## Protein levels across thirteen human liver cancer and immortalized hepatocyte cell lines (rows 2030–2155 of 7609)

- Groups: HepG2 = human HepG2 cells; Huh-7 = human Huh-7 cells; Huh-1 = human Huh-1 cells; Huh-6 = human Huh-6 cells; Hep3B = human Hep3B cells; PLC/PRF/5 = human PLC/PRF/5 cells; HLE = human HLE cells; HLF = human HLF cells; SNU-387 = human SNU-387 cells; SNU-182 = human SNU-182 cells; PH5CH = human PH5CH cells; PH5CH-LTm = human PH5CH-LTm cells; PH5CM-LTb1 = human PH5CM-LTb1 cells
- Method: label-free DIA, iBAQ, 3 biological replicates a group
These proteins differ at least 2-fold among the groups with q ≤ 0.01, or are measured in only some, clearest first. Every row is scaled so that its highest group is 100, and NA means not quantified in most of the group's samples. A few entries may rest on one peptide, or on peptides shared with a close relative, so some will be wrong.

| gene | protein | HepG2 | Huh-7 | Huh-1 | Huh-6 | Hep3B | PLC/PRF/5 | HLE | HLF | SNU-387 | SNU-182 | PH5CH | PH5CH-LTm | PH5CM-LTb1 |
| --- | --- | --- | --- | --- | --- | --- | --- | --- | --- | --- | --- | --- | --- | --- |
| TMED1 | Transmembrane emp24 domain-containing protein 1 | 71 | 57 | 16 | 27 | 77 | 46 | 28 | 34 | 35 | 73 | 86 | 100 | 80 |
| HJURP | Holliday junction recognition protein | 9 | 17 | 35 | 100 | 47 | 17 | 66 | 81 | 99 | 23 | 80 | 77 | 67 |
| HNRNPUL2 | Heterogeneous nuclear ribonucleoprotein U-like protein 2 | 51 | 60 | 52 | 25 | 100 | 51 | 70 | 66 | 65 | 79 | 63 | 65 | 61 |
| SPTBN1 | Spectrin beta chain, non-erythrocytic 1 | 78 | 99 | 42 | 68 | 100 | 41 | 24 | 30 | 47 | 48 | 37 | 35 | 39 |
| MEA1 | Male-enhanced antigen 1 | 3 | 21 | 8 | 8 | 33 | 2 | 90 | 17 | 89 | 6 | 100 | 77 | 81 |
| CRELD1 | Protein disulfide isomerase CRELD1 | 44 | 45 | 20 | 22 | 32 | 2 | 17 | 10 | 100 | 32 | 67 | <1 | 1 |
| TLN2 | Talin-2 | 71 | 52 | 11 | 100 | 70 | 25 | 11 | 16 | 25 | 95 | 19 | 18 | 14 |
| CTTNBP2NL | CTTNBP2 N-terminal-like protein | 23 | 27 | 19 | 48 | 23 | 21 | 87 | 87 | 82 | 83 | 95 | 97 | 100 |
| DNM2 | Dynamin-2 | 42 | 62 | 44 | 32 | 83 | 38 | 29 | 29 | 83 | 53 | 80 | 91 | 100 |
| WDR77 | Methylosome protein WDR77 | 100 | 57 | 80 | 53 | 50 | 23 | 96 | 93 | 39 | 44 | 41 | 59 | 69 |
| PHC3 | Polyhomeotic-like protein 3 | 63 | 61 | 80 | 11 | 39 | 100 | 43 | 38 | 28 | 41 | 73 | 53 | 82 |
| GRB10 | Growth factor receptor-bound protein 10 | 22 | 74 | 22 | 100 | 69 | 10 | 14 | 8 | 70 | 57 | 80 | 67 | 35 |
| EVI5L | EVI5-like protein | 7 | 30 | NA | NA | 38 | NA | 24 | 23 | 61 | 86 | 85 | 100 | 72 |
| MDK | Midkine | 93 | 40 | 2 | 55 | 46 | 100 | NA | NA | NA | 19 | 2 | 6 | NA |
| CFDP1 | Craniofacial development protein 1 | 88 | 96 | 25 | 20 | 36 | 21 | 54 | 67 | 80 | 61 | 82 | 94 | 100 |
| ASRGL1 | Isoaspartyl peptidase/L-asparaginase | 32 | 35 | 33 | 100 | 42 | 14 | 22 | 34 | NA | 13 | 47 | 35 | 64 |
| SEC23A | Protein transport protein Sec23A | 100 | 95 | 95 | 24 | 52 | 85 | 27 | 31 | 64 | 73 | 38 | 33 | 31 |
| CPN1 | Carboxypeptidase N catalytic chain | 17 | 6 | 4 | 42 | <1 | 100 | NA | NA | 3 | 4 | <1 | NA | NA |
| GRPEL2 | GrpE protein homolog 2, mitochondrial | 14 | 13 | 26 | 47 | 8 | 18 | 78 | 50 | 8 | 19 | 64 | 93 | 100 |
| NPTN | Neuroplastin | 43 | 100 | 58 | 59 | 27 | 87 | 23 | 38 | 53 | 54 | 27 | 6 | 3 |
| YWHAE | 14-3-3 protein epsilon | 42 | 71 | 59 | 58 | 71 | 17 | 48 | 67 | 89 | 51 | 84 | 90 | 100 |
| LOXL2 | Lysyl oxidase homolog 2 | 9 | 4 | 1 | NA | 2 | 10 | 100 | 92 | 54 | 18 | 59 | 94 | 84 |
| CRIP1 | Cysteine-rich protein 1 | 100 | 36 | 91 | NA | NA | NA | 5 | NA | 38 | NA | 7 | NA | NA |
| RSAD1 | Radical S-adenosyl methionine domain-containing protein 1, mitochondrial | 100 | 9 | 18 | 5 | 42 | 33 | 25 | 20 | 21 | 11 | 21 | 20 | 19 |
| LPCAT2 | Lysophosphatidylcholine acyltransferase 2 | 77 | 25 | 38 | 25 | 23 | 42 | 13 | 6 | 89 | 100 | 64 | 57 | 66 |
| H1-10 | Histone H1.10 | 73 | 33 | 30 | 58 | 39 | 22 | 9 | 23 | 72 | 51 | 68 | 70 | 100 |
| C1orf174 | UPF0688 protein C1orf174 | 20 | 43 | 24 | 100 | 29 | 39 | 32 | 24 | 24 | 11 | 30 | 61 | 48 |
| ASAP3 | Arf-GAP with SH3 domain, ANK repeat and PH domain-containing protein 3 | 42 | 56 | NA | 24 | NA | NA | NA | NA | 100 | 67 | 13 | 12 | 5 |
| MDH2 | Malate dehydrogenase, mitochondrial | 60 | 44 | 89 | 60 | 76 | 81 | 30 | 23 | 63 | 100 | 42 | 41 | 30 |
| CELF2 | CUGBP Elav-like family member 2 | 4 | NA | 7 | 98 | 10 | 6 | 14 | 8 | NA | 100 | 12 | 14 | 2 |
| PCOLCE | Procollagen C-endopeptidase enhancer 1 | <1 | <1 | <1 | 40 | NA | NA | NA | NA | NA | 100 | 8 | NA | NA |
| CTNNB1 | Catenin beta-1 | 100 | 16 | 29 | 94 | 38 | 25 | 7 | 21 | 26 | 45 | 24 | 16 | 16 |
| UBA7 | Ubiquitin-like modifier-activating enzyme 7 | 26 | 2 | 16 | NA | NA | NA | NA | 5 | 100 | 15 | 6 | 10 | 6 |
| PDCD11 | Protein RRP5 homolog | 100 | 47 | 97 | 81 | 46 | 99 | 71 | 70 | 26 | 80 | 49 | 48 | 50 |
| SSR4 | Translocon-associated protein subunit delta | 48 | 31 | 46 | 46 | 36 | 100 | 25 | 23 | 29 | 29 | 20 | 22 | 18 |
| SLC25A1 | Tricarboxylate transport protein, mitochondrial | 88 | 100 | 58 | 47 | 71 | 46 | 20 | 31 | 47 | 45 | 23 | 18 | 16 |
| ADI1 | Acireductone dioxygenase | 71 | 89 | 100 | 23 | 42 | 56 | 16 | 25 | 20 | 70 | 42 | 30 | 34 |
| DLG3 | Disks large homolog 3 | 22 | NA | 2 | 100 | 39 | NA | NA | NA | 51 | 29 | 35 | 11 | 15 |
| FERMT3 | Fermitin family homolog 3 | 21 | 27 | 8 | 10 | 30 | 3 | 20 | 12 | 100 | 32 | 18 | 52 | 46 |
| SGPL1 | Sphingosine-1-phosphate lyase 1 | 99 | 32 | 36 | 61 | 22 | 52 | 45 | 44 | 28 | 100 | 55 | 43 | 35 |
| SELENOO | Protein adenylyltransferase SelO, mitochondrial | 32 | 74 | 100 | 72 | 7 | 35 | 45 | 39 | 80 | 79 | 42 | 46 | NA |
| HMMR | Hyaluronan mediated motility receptor | 20 | 35 | 18 | 86 | 28 | 27 | 91 | 79 | 44 | 22 | 64 | 77 | 100 |
| ITPR2 | Inositol 1,4,5-trisphosphate-gated calcium channel ITPR2 | 100 | 6 | 4 | 8 | 18 | 36 | 6 | 6 | 35 | 16 | 10 | 3 | 3 |
| PITRM1 | Presequence protease, mitochondrial | 49 | 24 | 57 | 66 | 27 | 58 | 40 | 44 | 100 | 64 | 63 | 54 | 58 |
| RAB31 | Ras-related protein Rab-31 | 10 | 30 | 70 | 100 | 6 | 92 | 32 | 65 | 69 | 73 | 28 | 6 | 17 |
| SLC43A1 | Large neutral amino acids transporter small subunit 3 | 100 | 88 | 33 | 24 | 71 | 59 | NA | NA | NA | NA | NA | 3 | 3 |
| PURA | Transcriptional activator protein Pur-alpha | 32 | 20 | 44 | 17 | 22 | 23 | 100 | 64 | 77 | 66 | 40 | 58 | 87 |
| PAICS | Bifunctional phosphoribosylaminoimidazole carboxylase/phosphoribosylaminoimidazole succinocarboxamide synthetase | 56 | 53 | 36 | 43 | 84 | 42 | 100 | 95 | 26 | 42 | 47 | 62 | 66 |
| TMX4 | Thioredoxin-related transmembrane protein 4 | 48 | 39 | 15 | 40 | 27 | 25 | 39 | 51 | 100 | 20 | 13 | 18 | 14 |
| NDUFA12 | NADH dehydrogenase [ubiquinone] 1 alpha subcomplex subunit 12 | 100 | 39 | 53 | 36 | 23 | 50 | 39 | 36 | 50 | 38 | 36 | 21 | 20 |
| DCLK2 | Serine/threonine-protein kinase DCLK2 | NA | NA | NA | <1 | NA | NA | 31 | 42 | NA | 100 | 4 | 3 | 3 |
| GORASP2 | Golgi reassembly-stacking protein 2 | 64 | 68 | 37 | 58 | 58 | 51 | 25 | 20 | 100 | 51 | 29 | 32 | 35 |
| SDF4 | 45 kDa calcium-binding protein | 42 | 57 | 14 | 100 | 39 | 37 | 36 | 27 | 69 | 52 | 52 | 55 | 41 |
| HADHB | Trifunctional enzyme subunit beta, mitochondrial | 100 | 36 | 47 | 35 | 23 | 69 | 41 | 34 | 47 | 55 | 24 | 30 | 30 |
| BCCIP | BRCA2 and CDKN1A-interacting protein | 66 | 45 | 100 | 52 | 50 | 77 | 78 | 72 | 32 | 24 | 49 | 39 | 34 |
| NASP | Nuclear autoantigenic sperm protein | 32 | 30 | 20 | 47 | 38 | 15 | 53 | 35 | 36 | 19 | 60 | 100 | 91 |
| CTNNA1 | Catenin alpha-1 | 25 | 41 | 51 | 100 | 62 | 51 | 59 | 67 | 91 | 83 | 70 | 57 | 64 |
| SIL1 | Nucleotide exchange factor SIL1 | 35 | 25 | 24 | 100 | 25 | 47 | 42 | 46 | 24 | 39 | 20 | 24 | 28 |
| ARHGAP27 | Rho GTPase-activating protein 27 | 31 | NA | 23 | 21 | 8 | 100 | NA | NA | NA | 6 | 6 | NA | 4 |
| LYPLAL1 | Lysophospholipase-like protein 1 | 28 | 26 | 19 | 29 | 32 | 32 | 15 | 16 | 24 | 100 | 18 | 23 | 27 |
| DHX34 | Probable ATP-dependent RNA helicase DHX34 | 44 | 65 | 63 | 58 | 79 | 63 | 75 | 100 | 45 | 24 | 26 | 11 | 5 |
| LRCH3 | DISP complex protein LRCH3 | 78 | 76 | 67 | 37 | 55 | 100 | 57 | 81 | 41 | 13 | 74 | 62 | 78 |
| DNAJB1 | DnaJ homolog subfamily B member 1 | 64 | 51 | 36 | 29 | 66 | 32 | 25 | 23 | 45 | 44 | 72 | 91 | 100 |
| GPD1L | Glycerol-3-phosphate dehydrogenase 1-like protein | 56 | 85 | 28 | 24 | 100 | 25 | 20 | 12 | 91 | 16 | 21 | 16 | 18 |
| ABHD16A | Phosphatidylserine lipase ABHD16A | 37 | 53 | 20 | 30 | 25 | 100 | 37 | 37 | 81 | 60 | 26 | 17 | 16 |
| INCENP | Inner centromere protein | 18 | 44 | 35 | 49 | 53 | 25 | 49 | 38 | 28 | 18 | 64 | 94 | 100 |
| RRM2B | Ribonucleoside-diphosphate reductase subunit M2 B | 51 | 43 | 42 | 100 | 26 | 33 | 26 | 27 | 14 | 40 | 33 | 43 | 42 |
| STK10 | Serine/threonine-protein kinase 10 | 27 | 28 | 43 | 19 | 15 | 28 | 69 | 78 | 68 | 86 | 92 | 100 | 93 |
| SURF1 | Surfeit locus protein 1 | 61 | 47 | 89 | 64 | 100 | 64 | 76 | 42 | 9 | 21 | 42 | 41 | 51 |
| CPT2 | Carnitine O-palmitoyltransferase 2, mitochondrial | 81 | 66 | 59 | 100 | 67 | 84 | 22 | 26 | 54 | 77 | 42 | 37 | 35 |
| RICTOR | Rapamycin-insensitive companion of mTOR | 40 | 83 | 52 | 14 | 57 | 34 | 16 | 15 | 55 | 100 | 48 | 49 | 63 |
| DHRS3 | Short-chain dehydrogenase/reductase 3 | 36 | 36 | 41 | 30 | 59 | 100 | 11 | 4 | 5 | 18 | 3 | NA | NA |
| NAA15 | N-alpha-acetyltransferase 15, NatA auxiliary subunit | 37 | 49 | 57 | 48 | 44 | 68 | 92 | 100 | 25 | 65 | 62 | 71 | 79 |
| PCYOX1L | Prenylcysteine oxidase 1-like | 12 | 19 | NA | 11 | 24 | 5 | 15 | 17 | 27 | 100 | 34 | 20 | 26 |
| TSC22D2 | TSC22 domain family protein 2 | 4 | 18 | 6 | 16 | 19 | 4 | 100 | 19 | 22 | 32 | 34 | 29 | 21 |
| LMBRD2 | G-protein coupled receptor-associated protein LMBRD2 | 12 | 52 | 15 | 42 | 35 | 14 | 17 | 13 | 63 | 88 | 53 | 100 | 88 |
| SIRT2 | NAD-dependent protein deacetylase sirtuin-2 | 26 | 13 | 31 | 5 | 23 | 40 | 27 | 30 | 78 | 100 | 24 | 22 | 16 |
| AGTPBP1 | Cytosolic carboxypeptidase 1 | 17 | 49 | 12 | 100 | 5 | 2 | 23 | 8 | 21 | 26 | 16 | 13 | 12 |
| YBEY | Endoribonuclease YbeY | 15 | NA | 39 | 50 | 13 | 100 | 70 | 76 | NA | 4 | 32 | 2 | 2 |
| TECPR2 | Tectonin beta-propeller repeat-containing protein 2 | 19 | 36 | NA | 22 | NA | 26 | 69 | 39 | 6 | 100 | 22 | 28 | 28 |
| GNB1L | Guanine nucleotide-binding protein subunit beta-like protein 1 | 14 | 35 | 24 | 16 | 16 | 9 | 13 | 22 | 12 | 100 | 21 | 16 | 21 |
| GM2A | Ganglioside GM2 activator | 24 | 13 | 17 | 82 | 6 | 38 | 51 | 22 | 36 | 100 | 16 | 24 | 20 |
| VASN | Vasorin | 32 | 18 | NA | NA | 28 | NA | 26 | 44 | 100 | 71 | 15 | 14 | 14 |
| GLG1 | Golgi apparatus protein 1 | 100 | 60 | 22 | 34 | 41 | 99 | 17 | 17 | 41 | 50 | 39 | 36 | 31 |
| NHSL1 | NHS-like protein 1 | 99 | 73 | 100 | 54 | 72 | 54 | 10 | 12 | 10 | 50 | 15 | 4 | 2 |
| ERCC1 | DNA excision repair protein ERCC-1 | 29 | 15 | 20 | 5 | 31 | 31 | 78 | 100 | 48 | 24 | 40 | 45 | 42 |
| TIMM44 | Mitochondrial import inner membrane translocase subunit TIM44 | 55 | 59 | 52 | 55 | 64 | 27 | 30 | 29 | 37 | 40 | 72 | 82 | 100 |
| ATE1 | Arginyl-tRNA--protein transferase 1 | 69 | 48 | 100 | 41 | 16 | 59 | 39 | 38 | 33 | 28 | 30 | 21 | 24 |
| ARIH2 | E3 ubiquitin-protein ligase ARIH2 | 35 | 95 | 100 | 79 | 43 | 76 | 51 | 46 | 17 | 35 | 31 | 16 | 19 |
| GRHPR | Glyoxylate reductase/hydroxypyruvate reductase | 53 | 75 | 47 | 33 | 34 | 51 | 22 | 26 | 100 | 60 | 24 | 28 | 33 |
| MATN3 | Matrilin-3 | 98 | 100 | 4 | 9 | 9 | 3 | NA | NA | NA | 83 | 45 | NA | NA |
| DNAH3 | Dynein axonemal heavy chain 3 | 43 | 27 | 100 | 62 | 6 | 64 | 9 | 37 | 5 | 18 | 8 | NA | 1 |
| MCM2 | DNA replication licensing factor MCM2 | 33 | 89 | 69 | 74 | 100 | 45 | 90 | 87 | 31 | 42 | 78 | 80 | 84 |
| MRM1 | rRNA methyltransferase 1, mitochondrial | 85 | 23 | 100 | 67 | 59 | 82 | 62 | 75 | 15 | 32 | 59 | 36 | 50 |
| UFC1 | Ubiquitin-fold modifier-conjugating enzyme 1 | 26 | 29 | 71 | 44 | 80 | 100 | 48 | 57 | 57 | 37 | 36 | 31 | 25 |
| BET1 | BET1 homolog | 39 | 29 | 30 | 33 | 23 | 64 | 17 | 16 | 52 | 100 | 34 | NA | NA |
| HSD17B2 | 17-beta-hydroxysteroid dehydrogenase type 2 | 100 | 20 | 66 | 19 | 8 | NA | NA | NA | NA | 96 | NA | NA | NA |
| SMIM13 | Small integral membrane protein 13 | 16 | NA | 25 | 6 | 100 | 49 | 89 | 54 | 76 | 45 | 56 | 60 | 52 |
| AFMID | Kynurenine formamidase | 100 | 25 | 10 | NA | 18 | 21 | NA | NA | NA | 3 | NA | NA | NA |
| PPA2 | Inorganic pyrophosphatase 2, mitochondrial | 53 | 47 | 100 | 56 | 53 | 80 | 17 | 23 | 45 | 65 | 51 | 57 | 49 |
| CAMK2D | Calcium/calmodulin-dependent protein kinase type II subunit delta | 63 | 96 | 92 | 91 | 100 | 52 | 47 | 42 | 69 | 23 | 22 | 26 | 30 |
| ABCB8 | Mitochondrial potassium channel ATP-binding subunit | 58 | 60 | 83 | 100 | 54 | 60 | 39 | 37 | 84 | 17 | 41 | 31 | 30 |
| ESYT2 | Extended synaptotagmin-2 | 28 | 25 | 34 | 47 | 19 | 55 | 19 | 24 | 100 | 43 | 38 | 35 | 33 |
| CYB5R2 | NADH-cytochrome b5 reductase 2 | NA | 100 | 23 | 37 | 13 | NA | NA | NA | NA | 53 | 8 | 4 | 13 |
| WDR47 | WD repeat-containing protein 47 | 20 | 10 | 15 | 21 | 13 | 16 | 63 | 57 | 77 | 100 | 23 | 21 | 14 |
| FRMD6 | FERM domain-containing protein 6 | 9 | 15 | 18 | NA | 18 | NA | 84 | 82 | 72 | 96 | 100 | 93 | 60 |
| UBLCP1 | Ubiquitin-like domain-containing CTD phosphatase 1 | 36 | 18 | 26 | 41 | 31 | 36 | 63 | 48 | 66 | 100 | 28 | 35 | 40 |
| TTC7A | Tetratricopeptide repeat protein 7A | 65 | 24 | 35 | 61 | 35 | 43 | 12 | 17 | 100 | 61 | 16 | 11 | 7 |
| GPD2 | Glycerol-3-phosphate dehydrogenase, mitochondrial | NA | 41 | 38 | 40 | 31 | 51 | 19 | 28 | 100 | 74 | 44 | 29 | 39 |
| DLG5 | Disks large homolog 5 | 2 | 35 | 22 | 49 | 23 | 4 | 41 | 17 | 61 | 38 | 58 | 100 | 36 |
| CEBPZ | CCAAT/enhancer-binding protein zeta | 91 | 32 | 86 | 100 | 26 | 93 | 54 | 74 | 17 | 95 | 38 | 33 | 38 |
| MCM6 | DNA replication licensing factor MCM6 | 31 | 93 | 73 | 78 | 100 | 50 | 96 | 89 | 32 | 45 | 79 | 95 | 96 |
| GNAI1 | Guanine nucleotide-binding protein G(i) subunit alpha-1 | 27 | 36 | 42 | 32 | 66 | 22 | 48 | 48 | 100 | 84 | 45 | 40 | 37 |
| RBIS | Ribosomal biogenesis factor | 40 | 33 | 21 | 50 | 23 | 34 | 100 | 44 | 4 | 2 | 35 | 27 | 28 |
| SNX8 | Sorting nexin-8 | 37 | 17 | 30 | 100 | 29 | 29 | 84 | 89 | 23 | 32 | 72 | 42 | 59 |
| ZDHHC5 | Palmitoyltransferase ZDHHC5 | 25 | 100 | 21 | 39 | 26 | 19 | 17 | 13 | 24 | 39 | 47 | 31 | 28 |
| PNPLA6 | Patatin-like phospholipase domain-containing protein 6 | 21 | 51 | 26 | 21 | 58 | 52 | 70 | 60 | 100 | 62 | 85 | 63 | 83 |
| OSTC | Oligosaccharyltransferase complex subunit OSTC | 70 | 50 | 45 | 53 | 47 | 100 | 32 | 32 | 36 | 47 | 23 | 17 | 16 |
| FILIP1L | Filamin A-interacting protein 1-like | 29 | 28 | 8 | 19 | 39 | 9 | 16 | 18 | 100 | 23 | 19 | 26 | 19 |
| GALC | Galactocerebrosidase | NA | 20 | NA | NA | 6 | 4 | 5 | 9 | 3 | 100 | NA | NA | NA |
| SLC27A1 | Long-chain fatty acid transport protein 1 | 29 | 13 | 14 | 18 | 3 | 28 | 12 | 14 | 100 | 23 | 21 | 19 | 19 |
| PREPL | Prolyl endopeptidase-like | 53 | 21 | 47 | 34 | 37 | 36 | 64 | 88 | 14 | 100 | 35 | 20 | 20 |
| TRIM4 | E3 ubiquitin-protein ligase TRIM4 | 31 | 27 | 18 | 5 | 20 | 100 | 23 | 23 | 70 | 14 | 7 | 11 | 8 |
| DHRSX | Polyprenol dehydrogenase | 28 | 11 | NA | 13 | 7 | 49 | 9 | 8 | 100 | 30 | 26 | NA | 13 |
| CLIP1 | CAP-Gly domain-containing linker protein 1 | 32 | 47 | 41 | 35 | 35 | 100 | 61 | 69 | 100 | 22 | 40 | 40 | 37 |
| FAS | Tumor necrosis factor receptor superfamily member 6 | 88 | NA | NA | 100 | NA | NA | 19 | 14 | 6 | 13 | 3 | 7 | NA |